**Plasma lipids of adult male and female F344 rats across 1 to 8 weeks of treadmill endurance training**

Six-month-old Fischer 344 rats of both sexes ran on a treadmill five days a week at about 70% of maximal oxygen uptake, with session length and intensity increased progressively. Plasma was collected after 1, 2, 4 or 8 weeks of training. Sedentary controls were placed on a stationary treadmill on the same schedule and were collected alongside the 8-week group. Lipids were extracted with isopropanol and profiled by untargeted reversed-phase LC-MS in positive ion mode.

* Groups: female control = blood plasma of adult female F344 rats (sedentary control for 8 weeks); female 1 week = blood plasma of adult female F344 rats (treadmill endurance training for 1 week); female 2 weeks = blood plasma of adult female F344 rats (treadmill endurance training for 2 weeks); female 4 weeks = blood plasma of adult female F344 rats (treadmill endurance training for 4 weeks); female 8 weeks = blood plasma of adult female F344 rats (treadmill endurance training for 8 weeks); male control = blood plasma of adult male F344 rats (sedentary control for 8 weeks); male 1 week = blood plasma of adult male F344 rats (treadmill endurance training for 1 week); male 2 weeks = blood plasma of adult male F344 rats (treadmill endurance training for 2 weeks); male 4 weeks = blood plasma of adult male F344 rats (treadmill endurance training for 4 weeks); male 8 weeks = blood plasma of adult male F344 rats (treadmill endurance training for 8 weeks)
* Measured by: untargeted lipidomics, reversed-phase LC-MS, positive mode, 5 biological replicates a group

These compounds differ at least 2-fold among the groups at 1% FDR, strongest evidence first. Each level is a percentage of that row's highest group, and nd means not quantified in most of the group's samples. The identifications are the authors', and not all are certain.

name	female control	female 1 week	female 2 weeks	female 4 weeks	female 8 weeks	male control	male 1 week	male 2 weeks	male 4 weeks	male 8 weeks
PC 44:12	100	56	62	94	80	10	13	12	15	12
CAR 22:2	75	85	100	77	50	11	15	21	10	10
HexCer 18:1;O2/22:0	100	71	89	78	84	22	22	19	21	21
SM 41:2;O2	100	84	75	79	83	21	19	20	24	26
CE 18:3	82	73	71	100	95	18	23	28	22	31
SM 39:2;O2	100	82	88	91	94	20	22	23	21	24
TG 49:2	16	10	5	9	18	63	51	30	100	36
TG 16:0_16:0_16:1 or TG 14:0_16:0_18:1	15	6	5	8	20	65	48	28	100	34
TG 55:4	6	3	5	4	8	48	49	15	100	16
TG 53:6	23	14	10	15	24	74	69	36	100	46
TG 51:4	22	11	8	12	23	74	64	31	100	46
SM 37:1;O2	90	90	100	82	64	20	21	24	19	22
SM 44:3;O2	100	77	82	86	90	25	22	26	23	26
TG 49:3	15	6	6	7	11	72	62	25	100	38
HexCer 18:1;O2/24:1	100	71	95	72	80	21	22	22	22	22
TG 51:3	20	9	8	11	21	76	62	31	100	40
TG 56:8	26	18	15	20	26	73	70	51	100	46
SM 39:1;O2	98	91	100	95	85	29	28	31	26	34
TG 56:6	26	15	15	22	22	100	71	62	93	50
TG 55:1	12	16	25	10	15	68	67	48	100	50
SM 42:3;O2	100	78	82	76	79	29	28	32	28	34
TG 54:6	22	10	9	11	20	64	60	35	100	38
TG 53:1	20	23	20	14	24	80	62	47	100	60
SM 40:2;O2	100	89	88	98	87	28	35	41	28	34
PE O-18:1/22:6	100	83	96	88	79	33	34	40	34	31
TG 55:7	28	16	15	18	27	69	64	36	100	45
TG 55:3	15	14	15	13	13	66	46	32	100	49
TG 16:0_18:1_22:6	34	20	14	24	35	78	63	52	100	54
TG 48:3	19	6	5	8	18	77	47	20	100	35
TG 53:3	20	10	9	11	20	60	47	27	100	31
TG 52:4	34	24	17	20	30	87	69	62	100	57
TG 57:1	16	20	31	10	20	91	56	60	100	68
Glycocholic acid	66	100	34	49	59	16	3	11	2	13
TG 14:0_16:0_18:2 or TG 14:0_16:1_18:1	27	10	7	11	27	96	78	37	100	42
TG 53:4	34	14	12	14	34	78	76	54	100	63
TG 49:1	19	13	8	14	23	73	58	39	100	37
TG 55:6	28	21	17	22	31	73	84	57	100	67
TG 58:1	20	22	29	11	22	60	72	46	100	62
PC 40:4	100	87	85	76	78	38	37	38	32	34
TG 58:5	27	22	22	16	23	86	67	62	100	49
SM 43:3;O2	100	84	81	85	80	34	29	33	31	35
Cer 18:1;O2/16:0	39	29	36	27	30	83	78	100	83	93
TG 49:0	22	17	16	14	25	70	57	40	100	46
HexCer 18:1;O2/24:0;O	100	83	80	81	92	30	31	33	32	35
SM 44:2;O2	93	89	100	96	90	32	35	40	29	29
TG 16:0_16:1_18:1 or TG 14:0_18:1_18:1	38	18	15	20	35	98	80	52	100	52
TG 16:0_16:0_16:0 or TG 14:0_16:0_18:0	31	19	13	21	34	90	80	66	100	72
TG 16:1_18:1_18:2	37	20	16	22	30	82	70	45	100	57
TG 18:0_18:1_22:6	35	10	24	18	34	100	91	80	94	61
TG 56:1	18	29	29	14	27	67	80	57	100	64
PC 41:6	100	81	80	75	67	35	35	37	38	30
TG 46:2	20	11	6	8	23	53	54	29	100	32
TG 18:0_20:4_22:6	25	21	19	22	22	94	100	88	88	68
CE 20:5	92	42	44	93	100	23	23	22	27	34
TG 12:0_16:0_18:1 or TG 10:0_18:0_18:1 or TG 14:0_16:0_16:1	19	7	5	10	22	66	60	33	100	38
TG 17:1_18:2_18:2	37	23	20	17	34	85	78	51	100	60
PC 40:6	100	92	93	85	76	47	48	46	48	32
Cer 18:2;O2/24:0	91	66	80	73	100	31	34	30	35	34
TG 57:2	16	22	33	12	20	57	65	50	100	54
TG 18:1_18:2_18:2	38	12	11	16	35	76	70	72	100	45
TG 51:5	32	16	11	14	21	77	56	35	100	51
PC 36:1	100	74	72	86	90	39	37	44	38	47
PC O-36:1	100	79	85	86	82	29	29	32	27	30
TG 60:3	16	26	22	11	24	52	51	33	100	53
PC 41:3	100	53	60	86	71	33	34	34	37	28
TG 57:3	21	27	23	18	24	63	55	38	100	54
PE O-18:2/22:6	95	88	100	94	80	37	36	46	38	31
TG 51:0	24	26	22	21	25	83	68	64	100	72
TG 54:7	33	15	11	20	27	77	72	33	100	43
TG 50:3	32	13	12	17	29	100	71	42	98	45
PC 37:5	85	90	100	81	83	33	37	45	31	35
TG 51:2	25	14	11	16	30	83	61	39	100	51
SM 41:0;O2	91	94	100	90	85	34	30	45	29	34
SM 34:1;O3	100	75	82	83	78	33	34	36	32	35
PC O-38:7	91	85	100	86	70	42	42	49	42	30
TG 52:6	38	17	11	22	28	69	54	28	100	42
SM 36:2;O2	60	87	100	85	62	34	32	36	28	29
SM 43:2;O2	100	94	95	95	90	39	35	40	34	38
SM 34:0;O2	44	36	38	35	29	91	88	100	82	87
PC O-32:1	100	77	82	88	81	40	38	46	43	37
TG 16:0_16:0_18:1	40	20	17	22	40	100	80	62	95	53
TG 54:8	36	18	13	23	33	63	60	31	100	58
TG 14:0_16:0_16:0 or TG 12:0_16:0_18:0	26	15	8	27	32	68	76	48	100	46
SM 41:1;O2	98	100	98	95	91	40	36	50	33	38
PC O-36:0	100	77	70	82	79	36	29	38	30	35
TG 55:5	39	24	25	26	38	83	80	70	100	58
TG 16:1_18:2_18:2	35	19	15	23	32	66	66	35	100	53
TG 58:6	37	28	25	27	35	100	76	67	75	55
TG 56:7	32	23	23	25	31	100	92	62	90	69
PC O-40:3	100	71	81	85	79	39	42	44	46	37
TG 58:3	18	23	24	14	26	50	59	37	100	50
TG 54:1	25	27	26	18	31	67	75	45	100	50
PC 42:6	100	85	73	89	98	42	37	39	41	34
TG 53:2	25	21	20	18	31	67	60	38	100	52
PC O-40:7	97	83	100	84	67	43	45	46	41	29
SM 40:1;O2	100	90	94	94	89	44	43	50	39	46
DG 18:2_18:2	35	28	27	24	41	90	72	52	100	62
TG 16:0_16:0_17:0 or TG 15:0_16:0_18:0 or TG 14:0_16:0_19:0	27	28	24	25	31	89	75	62	100	89
SM 40:1;O3	100	71	66	79	77	34	33	42	27	27
PC O-40:4	100	81	85	88	77	45	47	51	44	34
TG 18:0_18:0_20:4	40	28	37	18	37	71	60	55	100	65
PC 35:1	100	71	69	84	96	42	38	41	37	61
SM 18:1;O2/18:0	69	82	100	80	47	32	28	38	27	28
TG 58:2	19	31	31	17	27	74	68	44	100	65
SM 44:1;O2	91	80	100	93	80	40	41	46	37	37
PC O-36:4	100	82	86	86	78	53	48	55	47	41
TG 16:0_18:1_22:4	34	25	24	26	36	87	76	58	100	54
TG 56:3	18	17	17	19	21	62	65	31	100	40
SM 38:3;O2	87	100	66	77	64	39	38	42	28	34
PC O-34:1	100	77	89	81	70	43	32	43	35	41
SM 38:1;O2	75	90	100	74	63	34	35	38	30	35
TG 52:7	38	20	16	23	35	60	60	30	100	57
Cer 18:2;O2/23:0	100	76	80	81	98	41	41	41	45	52
CAR 17:1	62	100	79	47	47	24	21	28	20	18
CAR 16:1	100	86	96	56	49	34	28	35	32	26
PC 37:1	100	64	69	86	89	39	49	38	39	46
TG 18:2_18:2_18:3	10	7	5	8	12	34	32	19	100	25
SM 35:2;O2	100	73	74	84	80	34	37	40	38	43
TG 56:2	21	27	25	23	29	68	70	46	100	61
TG 16:0_18:1_18:2	53	26	26	33	45	88	73	57	100	63
TG 56:4	30	21	19	24	29	69	67	53	100	41
TG 18:1_18:1_18:2	33	20	22	26	32	93	93	84	100	80
SM 34:0;O3	100	64	71	98	84	43	46	48	41	48
PE O-16:1/22:6	100	83	91	90	76	45	47	58	50	39
PC 38:3	100	62	58	79	89	32	45	38	37	43
SM 38:2;O2	100	80	81	95	78	47	41	51	32	42
TG 52:1	30	21	21	21	32	74	65	47	100	45
DG 18:1_18:2	41	26	25	26	42	84	70	50	100	54
TG 16:0_18:2_18:3	47	26	20	30	36	83	69	37	100	49
PC O-40:6	100	81	91	99	79	53	51	58	49	41
PC O-30:0	100	66	78	91	89	48	35	46	57	38
CAR 4:0	38	32	25	47	55	81	92	87	85	100
Cer 18:1;O2/26:0	98	88	96	100	96	45	47	51	47	52
TG 54:3	28	17	19	20	38	63	78	39	100	54
TG 54:2	33	26	25	29	43	91	66	58	100	54
PE O-18:1/18:2	100	63	69	88	77	43	33	44	47	54
TG 52:2	53	26	26	35	51	100	76	59	97	63
TG 58:4	24	29	30	27	30	65	73	37	100	60
PC O-36:5	100	94	100	93	75	59	58	68	51	44
DG 16:0_18:2	44	27	24	25	45	89	65	43	100	51
CAR 3:0	35	33	41	39	42	67	79	84	83	100
DG 16:0_18:1	45	26	24	23	46	87	67	43	100	52
PC 36:0	100	81	100	93	78	49	56	57	50	42
PS 36:2	63	41	59	15	34	97	4	56	100	88
LPC 18:3	88	63	61	85	100	39	43	48	51	79
CAR 16:3	86	96	100	66	60	39	38	44	34	28
Cer 18:1;O2/18:0	74	74	100	74	61	47	35	41	28	30
PC 42:3	100	83	74	87	89	36	49	44	50	47
Cer 18:1;O2/26:1	100	95	100	96	95	49	55	55	46	53
TG 50:2	46	14	13	16	31	75	100	28	97	48
PE 36:4	68	38	37	46	50	100	66	70	98	77
TG 54:5	56	38	34	41	49	100	89	68	95	65
CAR 16:2	90	94	100	51	46	36	28	35	32	28
PC 30:1	88	47	46	65	94	34	36	29	54	100
PE 34:2	53	34	35	51	48	87	65	73	100	79
HexCer 18:1;O2/24:0	99	89	100	93	89	40	41	46	40	42
PS 18:0_22:6	47	39	37	46	34	100	87	86	91	51
TG 18:2_18:2_20:4	47	36	32	39	44	70	82	52	100	64
PC 43:4	100	82	76	75	78	46	47	53	42	39
TG 16:0_16:0_22:6	28	12	7	13	29	100	55	35	92	33
PC O-36:2	100	79	76	98	99	46	42	44	43	49
SM 42:1;O2	88	89	100	88	80	44	43	51	38	43
PE 38:5	64	35	36	42	54	96	56	64	100	76
DG 18:2_20:1	37	35	34	36	52	79	67	54	100	61
Taurocholic acid	54	100	48	59	26	9	10	11	29	13
CAR 20:1	75	97	100	71	62	37	55	57	47	35
SM 35:1;O2	76	81	100	71	65	40	39	53	39	48
TG 56:9	40	41	26	41	48	64	79	53	100	68
CAR 14:1	90	88	100	62	56	43	39	45	38	35
CAR 5:0	42	43	43	41	39	91	90	66	70	100
PC O-38:6	100	81	88	87	70	50	51	62	54	39
PS 18:0_20:4	51	32	52	15	23	100	7	64	85	82
PC 38:7	87	38	35	83	100	43	47	40	52	69
DG 18:1_18:1	55	30	33	35	50	97	69	57	100	64
CAR 18:1	79	93	100	55	49	43	36	48	38	31
PE 34:1	73	28	42	41	63	95	40	72	90	100
Carnitine	39	46	35	54	68	95	93	100	94	97
DG 18:1_22:6	54	31	31	41	59	64	67	52	100	49
PC O-32:0	100	71	85	80	73	53	31	45	46	45
TG 60:4	17	28	26	19	32	47	54	34	100	39
LPC 20:5	100	42	34	84	91	37	42	33	63	64
DG 18:2_18:3	46	23	25	23	51	85	51	39	100	43
TG 16:1_16:1_18:2	66	22	21	30	36	100	25	7	21	26
CAR 13:0	81	100	91	65	64	42	45	54	46	39
CAR 14:0	93	87	100	59	63	50	39	52	43	39
SM 36:3;O2	100	75	75	70	66	38	39	44	37	37
TG 18:1_18:1_19:0	23	33	27	30	35	83	100	57	72	94
TG 18:2_18:2_22:4	61	46	45	50	59	88	93	84	100	72
PE O-18:1/18:1	100	59	74	78	72	50	27	45	46	72
TG 16:0_16:0_20:0	47	42	41	40	50	79	85	78	100	72
LPC 16:1	62	38	33	52	66	44	42	43	58	100
TG 54:4	55	38	34	37	51	92	77	60	100	70
LPC 17:1	65	40	42	61	72	46	46	54	61	100
CAR 14:1;O	70	90	100	57	45	40	36	43	37	36
CAR 24:1	84	100	87	81	68	48	70	68	64	44
PE 38:6	64	44	43	49	46	98	74	74	100	44
DG 18:0_18:1	46	36	33	30	52	77	70	44	100	55
CE 16:1	93	54	49	99	100	52	43	41	48	78
PC 36:5	94	43	45	75	100	49	49	43	62	77
PC 42:9	93	41	41	100	85	74	59	58	76	70
TG 50:5	29	26	19	31	54	58	60	28	100	40
CAR 18:1;O	73	95	100	60	50	42	38	48	40	42
Corticosterone	100	73	89	85	50	28	63	49	41	50
CAR 18:0	30	19	18	24	38	90	61	41	100	45
PE 36:3	63	34	34	49	62	79	58	65	100	85
PE 40:6	61	45	42	44	52	84	66	57	100	54
LPC 20:3	82	48	54	76	89	60	64	60	81	100
PC 32:1	72	44	43	65	75	42	46	41	55	100
CAR 18:2	73	96	100	60	49	43	40	50	43	40
LPC 14:0	74	49	49	66	85	62	57	60	70	100
CAR 20:1;O	78	86	100	58	59	58	63	63	55	38
PE O-36:3	70	47	73	53	51	100	22	56	82	84
PE O-18:1/22:4	100	73	84	83	71	63	36	55	50	57
CAR 20:4	74	100	95	69	57	49	54	62	46	50
StE 20:4 or SiE 20:5	100	89	97	82	74	56	59	62	29	53
PC O-34:0	100	70	98	80	70	74	26	55	56	64
PC 32:2	99	53	49	75	92	63	61	60	76	100
CAR 20:2	74	85	100	60	60	56	63	64	58	40
PE O-18:1/20:4	100	70	89	76	69	84	26	62	67	70
PC 35:3	90	55	51	100	93	48	64	51	66	98
SM 36:0;O2	79	86	100	66	48	60	59	62	40	48
PE 40:5	84	49	33	56	71	83	75	58	100	78
PE O-16:1/22:4	100	64	85	66	62	77	27	57	63	66
PE 18:0_18:2	76	40	35	61	77	75	49	46	100	92
DG 16:0_20:4	85	65	45	64	69	87	74	88	100	61
PE O-38:5	85	53	67	64	67	97	30	71	100	94
PE O-18:2/20:4 or PE O-16:1/22:5	100	71	90	74	66	97	33	70	93	85
PE 18:0_20:4	76	54	53	47	57	100	60	64	86	73
TG 18:1_18:1_18:1	59	43	40	45	59	100	75	44	86	68
PE O-38:4	100	69	80	73	73	92	30	68	79	69
PE 36:1	86	45	47	56	78	92	50	55	100	81
CAR 18:0;O	71	100	93	83	59	51	45	67	45	64
TG 58:8	58	53	45	44	57	63	71	71	100	54

Sex separates the groups more than training does. Triacylglycerols are higher in males at every stage, often several-fold, and in males most peak in the 4-week group. Most sphingomyelins and the hexosylceramides are higher in females. Controls were collected only with the 8-week animals, so the 1-, 2- and 4-week groups have no time-matched sedentary comparison.